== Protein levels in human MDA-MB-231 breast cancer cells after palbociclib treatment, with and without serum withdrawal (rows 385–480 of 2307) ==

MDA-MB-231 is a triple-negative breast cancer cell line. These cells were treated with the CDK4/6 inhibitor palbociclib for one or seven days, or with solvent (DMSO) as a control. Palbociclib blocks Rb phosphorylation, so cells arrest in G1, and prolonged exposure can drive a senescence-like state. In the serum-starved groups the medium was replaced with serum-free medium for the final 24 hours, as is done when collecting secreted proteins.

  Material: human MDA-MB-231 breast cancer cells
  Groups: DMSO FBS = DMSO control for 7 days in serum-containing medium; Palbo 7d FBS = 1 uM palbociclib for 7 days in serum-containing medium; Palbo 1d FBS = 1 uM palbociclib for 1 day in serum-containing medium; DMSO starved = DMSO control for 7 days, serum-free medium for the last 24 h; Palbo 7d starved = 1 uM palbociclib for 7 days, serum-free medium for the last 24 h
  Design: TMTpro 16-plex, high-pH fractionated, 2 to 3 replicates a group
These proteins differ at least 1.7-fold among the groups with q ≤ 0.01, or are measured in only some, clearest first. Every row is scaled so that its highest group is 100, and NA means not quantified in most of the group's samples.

FAM76B (Protein FAM76B): DMSO FBS = 88, Palbo 7d FBS = 37, Palbo 1d FBS = 71, DMSO starved = 100, Palbo 7d starved = 37; STX12 (Syntaxin-12): DMSO FBS = 38, Palbo 7d FBS = 100, Palbo 1d FBS = 42, DMSO starved = 38, Palbo 7d starved = 90; PTX3 (Pentraxin-related protein PTX3): DMSO FBS = 36, Palbo 7d FBS = 100, Palbo 1d FBS = 37, DMSO starved = 30, Palbo 7d starved = 59; ASNS (Asparagine synthetase [glutamine-hydrolyzing]): DMSO FBS = 88, Palbo 7d FBS = 36, Palbo 1d FBS = 100, DMSO starved = 92, Palbo 7d starved = 35; DNASE1L1 (Deoxyribonuclease-1-like 1): DMSO FBS = 32, Palbo 7d FBS = 100, Palbo 1d FBS = 27, DMSO starved = 30, Palbo 7d starved = 55; ACOT1 (Acyl-coenzyme A thioesterase 1): DMSO FBS = 37, Palbo 7d FBS = 84, Palbo 1d FBS = 39, DMSO starved = 44, Palbo 7d starved = 100; VRK1 (Serine/threonine-protein kinase VRK1): DMSO FBS = 100, Palbo 7d FBS = 33, Palbo 1d FBS = 76, DMSO starved = 92, Palbo 7d starved = 36; SPINT2 (Kunitz-type protease inhibitor 2): DMSO FBS = 38, Palbo 7d FBS = 100, Palbo 1d FBS = 34, DMSO starved = 58, Palbo 7d starved = 68; MVD (Diphosphomevalonate decarboxylase): DMSO FBS = 32, Palbo 7d FBS = 100, Palbo 1d FBS = 32, DMSO starved = 38, Palbo 7d starved = 90; MRC2 (C-type mannose receptor 2): DMSO FBS = 38, Palbo 7d FBS = 100, Palbo 1d FBS = 36, DMSO starved = 43, Palbo 7d starved = 85; NCAPD2 (Condensin complex subunit 1): DMSO FBS = 100, Palbo 7d FBS = 37, Palbo 1d FBS = 67, DMSO starved = 91, Palbo 7d starved = 37; CRELD1 (Protein disulfide isomerase CRELD1): DMSO FBS = 38, Palbo 7d FBS = 94, Palbo 1d FBS = 47, DMSO starved = 46, Palbo 7d starved = 100; ZCCHC4 (rRNA N(6)-adenosine-methyltransferase ZCCHC4): DMSO FBS = 100, Palbo 7d FBS = 38, Palbo 1d FBS = 82, DMSO starved = 92, Palbo 7d starved = 38; NAT10 (RNA cytidine acetyltransferase): DMSO FBS = 99, Palbo 7d FBS = 38, Palbo 1d FBS = 100, DMSO starved = 81, Palbo 7d starved = 39; DNAJC9 (DnaJ homolog subfamily C member 9): DMSO FBS = 100, Palbo 7d FBS = 27, Palbo 1d FBS = 65, DMSO starved = 89, Palbo 7d starved = 30; KIF15 (Kinesin-like protein KIF15): DMSO FBS = 100, Palbo 7d FBS = 38, Palbo 1d FBS = 62, DMSO starved = 88, Palbo 7d starved = 38; PDCD4 (Programmed cell death protein 4): DMSO FBS = 35, Palbo 7d FBS = 66, Palbo 1d FBS = 45, DMSO starved = 69, Palbo 7d starved = 100; CDC25B (M-phase inducer phosphatase 2): DMSO FBS = 100, Palbo 7d FBS = 31, Palbo 1d FBS = 29, DMSO starved = 90, Palbo 7d starved = 29; TSR1 (Pre-rRNA-processing protein TSR1 homolog): DMSO FBS = 100, Palbo 7d FBS = 40, Palbo 1d FBS = 92, DMSO starved = 81, Palbo 7d starved = 37; TIMP2 (Metalloproteinase inhibitor 2): DMSO FBS = 38, Palbo 7d FBS = 100, Palbo 1d FBS = 38, DMSO starved = 39, Palbo 7d starved = 82; PRXL2A (Peroxiredoxin-like 2A): DMSO FBS = 41, Palbo 7d FBS = 100, Palbo 1d FBS = 39, DMSO starved = 45, Palbo 7d starved = 100; ZNF706 (Zinc finger protein 706): DMSO FBS = 100, Palbo 7d FBS = 33, Palbo 1d FBS = 92, DMSO starved = 90, Palbo 7d starved = 37; SMARCA5 (SWI/SNF-related matrix-associated actin-dependent regulator of chromatin subfamily A member 5): DMSO FBS = 100, Palbo 7d FBS = 37, Palbo 1d FBS = 82, DMSO starved = 90, Palbo 7d starved = 38.
CLIC2 (Chloride intracellular channel protein 2): DMSO FBS = 36, Palbo 7d FBS = 100, Palbo 1d FBS = 32, DMSO starved = 38, Palbo 7d starved = 93; H2AC21 (Histone H2A type 2-B): DMSO FBS = 89, Palbo 7d FBS = 34, Palbo 1d FBS = 72, DMSO starved = 100, Palbo 7d starved = 36; VSTM2L (V-set and transmembrane domain-containing protein 2-like protein): DMSO FBS = 24, Palbo 7d FBS = 81, Palbo 1d FBS = 29, DMSO starved = 35, Palbo 7d starved = 100; FUBP1 (Far upstream element-binding protein 1): DMSO FBS = 100, Palbo 7d FBS = 35, Palbo 1d FBS = 91, DMSO starved = 83, Palbo 7d starved = 37; TCEA1 (Transcription elongation factor A protein 1): DMSO FBS = 100, Palbo 7d FBS = 37, Palbo 1d FBS = 89, DMSO starved = 100, Palbo 7d starved = 40; DHRS1 (Dehydrogenase/reductase SDR family member 1): DMSO FBS = 38, Palbo 7d FBS = 100, Palbo 1d FBS = 52, DMSO starved = 46, Palbo 7d starved = 93; MUTYH (Adenine DNA glycosylase): DMSO FBS = 100, Palbo 7d FBS = 33, Palbo 1d FBS = 73, DMSO starved = 86, Palbo 7d starved = 41; ZCCHC9 (Zinc finger CCHC domain-containing protein 9): DMSO FBS = 100, Palbo 7d FBS = 38, Palbo 1d FBS = 86, DMSO starved = 88, Palbo 7d starved = 43; PLSCR4 (Phospholipid scramblase 4): DMSO FBS = 29, Palbo 7d FBS = 99, Palbo 1d FBS = 26, DMSO starved = 39, Palbo 7d starved = 100; RTF2 (Replication termination factor 2): DMSO FBS = 100, Palbo 7d FBS = 36, Palbo 1d FBS = 92, DMSO starved = 94, Palbo 7d starved = 43; EPC2 (Enhancer of polycomb homolog 2): DMSO FBS = 100, Palbo 7d FBS = 35, Palbo 1d FBS = 74, DMSO starved = 89, Palbo 7d starved = 42; FAM111A (Serine protease FAM111A): DMSO FBS = 89, Palbo 7d FBS = 43, Palbo 1d FBS = 54, DMSO starved = 100, Palbo 7d starved = 39; RIOK2 (Serine/threonine-protein kinase RIO2): DMSO FBS = 95, Palbo 7d FBS = 39, Palbo 1d FBS = 100, DMSO starved = 76, Palbo 7d starved = 38; ZNF581 (Zinc finger protein 581): DMSO FBS = 100, Palbo 7d FBS = 36, Palbo 1d FBS = 88, DMSO starved = 82, Palbo 7d starved = 40; NBR1 (Next to BRCA1 gene 1 protein): DMSO FBS = 38, Palbo 7d FBS = 100, Palbo 1d FBS = 41, DMSO starved = 35, Palbo 7d starved = 64; WDR12 (Ribosome biogenesis protein WDR12): DMSO FBS = 100, Palbo 7d FBS = 38, Palbo 1d FBS = 98, DMSO starved = 75, Palbo 7d starved = 40; BAZ1B (Tyrosine-protein kinase BAZ1B): DMSO FBS = 100, Palbo 7d FBS = 39, Palbo 1d FBS = 69, DMSO starved = 95, Palbo 7d starved = 39; RRP7A (Ribosomal RNA-processing protein 7 homolog A): DMSO FBS = 100, Palbo 7d FBS = 35, Palbo 1d FBS = 91, DMSO starved = 78, Palbo 7d starved = 36; STEEP1 (STING ER exit protein): DMSO FBS = 100, Palbo 7d FBS = 38, Palbo 1d FBS = 85, DMSO starved = 86, Palbo 7d starved = 43; PALM (Paralemmin-1): DMSO FBS = 36, Palbo 7d FBS = 100, Palbo 1d FBS = 30, DMSO starved = 44, Palbo 7d starved = 94; BAZ1A (Bromodomain adjacent to zinc finger domain protein 1A): DMSO FBS = 100, Palbo 7d FBS = 43, Palbo 1d FBS = 74, DMSO starved = 80, Palbo 7d starved = 37; CIP2A (Protein CIP2A): DMSO FBS = 100, Palbo 7d FBS = 40, Palbo 1d FBS = 55, DMSO starved = 76, Palbo 7d starved = 38; FDPS (Farnesyl pyrophosphate synthase): DMSO FBS = 40, Palbo 7d FBS = 100, Palbo 1d FBS = 35, DMSO starved = 46, Palbo 7d starved = 97.
LAMA5 (Laminin subunit alpha-5): DMSO FBS = 37, Palbo 7d FBS = 100, Palbo 1d FBS = 51, DMSO starved = 56, Palbo 7d starved = 84; BPHL (Serine hydrolase BPHL): DMSO FBS = 36, Palbo 7d FBS = 96, Palbo 1d FBS = 41, DMSO starved = 40, Palbo 7d starved = 100; UTP18 (U3 small nucleolar RNA-associated protein 18 homolog): DMSO FBS = 100, Palbo 7d FBS = 39, Palbo 1d FBS = 75, DMSO starved = 77, Palbo 7d starved = 39; RRAS2 (Ras-related protein R-Ras2): DMSO FBS = 41, Palbo 7d FBS = 100, Palbo 1d FBS = 45, DMSO starved = 39, Palbo 7d starved = 88; MVK (Mevalonate kinase): DMSO FBS = 39, Palbo 7d FBS = 99, Palbo 1d FBS = 45, DMSO starved = 55, Palbo 7d starved = 100; CAVIN2 (Caveolae-associated protein 2): DMSO FBS = 33, Palbo 7d FBS = 100, Palbo 1d FBS = 34, DMSO starved = 35, Palbo 7d starved = 97; EREG (Proepiregulin): DMSO FBS = 28, Palbo 7d FBS = 100, Palbo 1d FBS = 35, DMSO starved = 31, Palbo 7d starved = 63; AKR1C3 (Aldo-keto reductase family 1 member C3): DMSO FBS = 35, Palbo 7d FBS = 65, Palbo 1d FBS = 41, DMSO starved = 68, Palbo 7d starved = 100; NOP14 (Nucleolar protein 14): DMSO FBS = 100, Palbo 7d FBS = 39, Palbo 1d FBS = 88, DMSO starved = 84, Palbo 7d starved = 40; ETFB (Electron transfer flavoprotein subunit beta): DMSO FBS = 35, Palbo 7d FBS = 89, Palbo 1d FBS = 34, DMSO starved = 39, Palbo 7d starved = 100; MCCC1 (Methylcrotonoyl-CoA carboxylase subunit alpha, mitochondrial): DMSO FBS = 40, Palbo 7d FBS = 89, Palbo 1d FBS = 41, DMSO starved = 42, Palbo 7d starved = 100; CCN1 (CCN family member 1): DMSO FBS = 51, Palbo 7d FBS = 100, Palbo 1d FBS = 40, DMSO starved = 38, Palbo 7d starved = 54; RHBDF1 (Inactive rhomboid protein 1): DMSO FBS = 36, Palbo 7d FBS = 100, Palbo 1d FBS = 35, DMSO starved = 41, Palbo 7d starved = 84; RNF149 (E3 ubiquitin-protein ligase RNF149): DMSO FBS = 46, Palbo 7d FBS = 100, Palbo 1d FBS = 40, DMSO starved = 37, Palbo 7d starved = 55; CD9 (CD9 antigen): DMSO FBS = 41, Palbo 7d FBS = 100, Palbo 1d FBS = 39, DMSO starved = 50, Palbo 7d starved = 90; CHAF1A (Chromatin assembly factor 1 subunit A): DMSO FBS = 100, Palbo 7d FBS = 36, Palbo 1d FBS = 49, DMSO starved = 92, Palbo 7d starved = 34; PLAU (Urokinase-type plasminogen activator): DMSO FBS = 47, Palbo 7d FBS = 100, Palbo 1d FBS = 37, DMSO starved = 56, Palbo 7d starved = 75; SKA1 (SKA complex subunit 1): DMSO FBS = 100, Palbo 7d FBS = 31, Palbo 1d FBS = 39, DMSO starved = 79, Palbo 7d starved = 33; USP1 (Ubiquitin carboxyl-terminal hydrolase 1): DMSO FBS = 100, Palbo 7d FBS = 36, Palbo 1d FBS = 44, DMSO starved = 88, Palbo 7d starved = 36; WIPI1 (WD repeat domain phosphoinositide-interacting protein 1): DMSO FBS = 35, Palbo 7d FBS = 100, Palbo 1d FBS = 43, DMSO starved = 45, Palbo 7d starved = 96; CDC7 (Cell division cycle 7-related protein kinase): DMSO FBS = 100, Palbo 7d FBS = 31, Palbo 1d FBS = 31, DMSO starved = 76, Palbo 7d starved = 29; HMGB1 (High mobility group protein B1): DMSO FBS = 98, Palbo 7d FBS = 31, Palbo 1d FBS = 88, DMSO starved = 100, Palbo 7d starved = 37; FADS3 (Fatty acid desaturase 3): DMSO FBS = 48, Palbo 7d FBS = 100, Palbo 1d FBS = 65, DMSO starved = 37, Palbo 7d starved = 74.
STAT2 (Signal transducer and activator of transcription 2): DMSO FBS = 39, Palbo 7d FBS = 81, Palbo 1d FBS = 55, DMSO starved = 53, Palbo 7d starved = 100; UBR7 (Putative E3 ubiquitin-protein ligase UBR7): DMSO FBS = 100, Palbo 7d FBS = 40, Palbo 1d FBS = 63, DMSO starved = 98, Palbo 7d starved = 41; C1D (Nuclear nucleic acid-binding protein C1D): DMSO FBS = 100, Palbo 7d FBS = 37, Palbo 1d FBS = 85, DMSO starved = 86, Palbo 7d starved = 39; PDIA5 (Protein disulfide-isomerase A5): DMSO FBS = 42, Palbo 7d FBS = 100, Palbo 1d FBS = 41, DMSO starved = 40, Palbo 7d starved = 98; SKA2 (Spindle and kinetochore-associated protein 2): DMSO FBS = 100, Palbo 7d FBS = 38, Palbo 1d FBS = 46, DMSO starved = 72, Palbo 7d starved = 33; SOS2 (Son of sevenless homolog 2): DMSO FBS = 33, Palbo 7d FBS = 62, Palbo 1d FBS = 41, DMSO starved = 63, Palbo 7d starved = 100; MSH2 (DNA mismatch repair protein Msh2): DMSO FBS = 100, Palbo 7d FBS = 40, Palbo 1d FBS = 63, DMSO starved = 93, Palbo 7d starved = 41; WBP4 (WW domain-binding protein 4): DMSO FBS = 100, Palbo 7d FBS = 41, Palbo 1d FBS = 83, DMSO starved = 93, Palbo 7d starved = 39; SMNDC1 (Survival of motor neuron-related-splicing factor 30): DMSO FBS = 100, Palbo 7d FBS = 39, Palbo 1d FBS = 84, DMSO starved = 91, Palbo 7d starved = 40; TMA16 (Translation machinery-associated protein 16): DMSO FBS = 100, Palbo 7d FBS = 39, Palbo 1d FBS = 95, DMSO starved = 92, Palbo 7d starved = 38; ISG20L2 (Interferon-stimulated 20 kDa exonuclease-like 2): DMSO FBS = 100, Palbo 7d FBS = 40, Palbo 1d FBS = 91, DMSO starved = 81, Palbo 7d starved = 42; SMC5 (Structural maintenance of chromosomes protein 5): DMSO FBS = 100, Palbo 7d FBS = 42, Palbo 1d FBS = 85, DMSO starved = 99, Palbo 7d starved = 40; WFS1 (Wolframin): DMSO FBS = 40, Palbo 7d FBS = 100, Palbo 1d FBS = 45, DMSO starved = 41, Palbo 7d starved = 98; DNASE2 (Deoxyribonuclease-2-alpha): DMSO FBS = 39, Palbo 7d FBS = 76, Palbo 1d FBS = 51, DMSO starved = 49, Palbo 7d starved = 100; HMGCS1 (Hydroxymethylglutaryl-CoA synthase, cytoplasmic): DMSO FBS = 35, Palbo 7d FBS = 92, Palbo 1d FBS = 38, DMSO starved = 100, Palbo 7d starved = 70; CRNKL1 (Crooked neck-like protein 1): DMSO FBS = 100, Palbo 7d FBS = 40, Palbo 1d FBS = 83, DMSO starved = 96, Palbo 7d starved = 43; HJURP (Holliday junction recognition protein): DMSO FBS = 100, Palbo 7d FBS = 52, Palbo 1d FBS = 34, DMSO starved = 94, Palbo 7d starved = 45; NOPCHAP1 (NOP protein chaperone 1): DMSO FBS = 100, Palbo 7d FBS = 42, Palbo 1d FBS = 79, DMSO starved = 70, Palbo 7d starved = 38; CCDC86 (Coiled-coil domain-containing protein 86): DMSO FBS = 100, Palbo 7d FBS = 38, Palbo 1d FBS = 85, DMSO starved = 67, Palbo 7d starved = 34; SPANXB1 (Sperm protein associated with the nucleus on the X chromosome B1): DMSO FBS = 24, Palbo 7d FBS = 100, Palbo 1d FBS = 25, DMSO starved = 26, Palbo 7d starved = 99; DHPS (Deoxyhypusine synthase): DMSO FBS = 100, Palbo 7d FBS = 41, Palbo 1d FBS = 98, DMSO starved = 94, Palbo 7d starved = 41; MAPRE3 (Microtubule-associated protein RP/EB family member 3): DMSO FBS = 40, Palbo 7d FBS = 88, Palbo 1d FBS = 52, DMSO starved = 46, Palbo 7d starved = 100; ANP32E (Acidic leucine-rich nuclear phosphoprotein 32 family member E): DMSO FBS = 91, Palbo 7d FBS = 39, Palbo 1d FBS = 79, DMSO starved = 100, Palbo 7d starved = 44.
VLDLR (Very low-density lipoprotein receptor): DMSO FBS = 39, Palbo 7d FBS = 100, Palbo 1d FBS = 36, DMSO starved = 41, Palbo 7d starved = 57; MRFAP1 (MORF4 family-associated protein 1): DMSO FBS = 100, Palbo 7d FBS = 37, Palbo 1d FBS = 68, DMSO starved = 79, Palbo 7d starved = 40; BYSL (Bystin): DMSO FBS = 100, Palbo 7d FBS = 37, Palbo 1d FBS = 81, DMSO starved = 74, Palbo 7d starved = 40; COL8A1 (Collagen alpha-1(VIII) chain): DMSO FBS = 45, Palbo 7d FBS = 97, Palbo 1d FBS = 51, DMSO starved = 40, Palbo 7d starved = 100.